**Acylcarnitines and amines (positive-mode LC-MS) in human MDS-L cells after OT82 or homoharringtonine treatment**

Human MDS-L cells, a line from high-risk myelodysplastic syndrome, were left untreated (DMSO vehicle) or given 1 nM or 100 nM OT82, or 100 nM homoharringtonine (HHT), for 24 h. OT82 blocks NAMPT, the main enzyme that salvages nicotinamide to make NAD. HHT halts protein synthesis and is cytotoxic to myeloid leukaemia cells. Acylcarnitines are the forms in which fatty acids are carried into mitochondria for oxidation.

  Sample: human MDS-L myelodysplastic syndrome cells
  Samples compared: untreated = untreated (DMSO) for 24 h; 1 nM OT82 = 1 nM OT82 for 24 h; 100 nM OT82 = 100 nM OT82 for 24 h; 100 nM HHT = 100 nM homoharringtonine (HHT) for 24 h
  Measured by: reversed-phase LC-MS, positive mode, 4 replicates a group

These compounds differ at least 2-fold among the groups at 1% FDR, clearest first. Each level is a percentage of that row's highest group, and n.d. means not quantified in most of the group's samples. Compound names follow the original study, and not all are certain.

  CAR 18:2 | untreated = 100, 1 nM OT82 = 71, 100 nM OT82 = 60, 100 nM HHT = 11
  CAR 4:0 | untreated = 92, 1 nM OT82 = 100, 100 nM OT82 = 61, 100 nM HHT = 15
  Putrescine | untreated = 100, 1 nM OT82 = 80, 100 nM OT82 = 65, 100 nM HHT = 16
  CAR 16:1 | untreated = 100, 1 nM OT82 = 72, 100 nM OT82 = 64, 100 nM HHT = 23
  CAR 5:0 | untreated = 100, 1 nM OT82 = 54, 100 nM OT82 = 31, 100 nM HHT = 65
  Carnitine | untreated = 80, 1 nM OT82 = 100, 100 nM OT82 = 94, 100 nM HHT = 26
  CAR 3:0 | untreated = 100, 1 nM OT82 = 80, 100 nM OT82 = 47, 100 nM HHT = 39

Several long- and short-chain acylcarnitines, such as CAR 18:2, CAR 16:1 and CAR 3:0, are highest in untreated cells and decline as the OT82 dose rises. HHT-treated cells show the lowest levels of most of these. Putrescine follows a similar downward trend, and free carnitine drops mainly with HHT.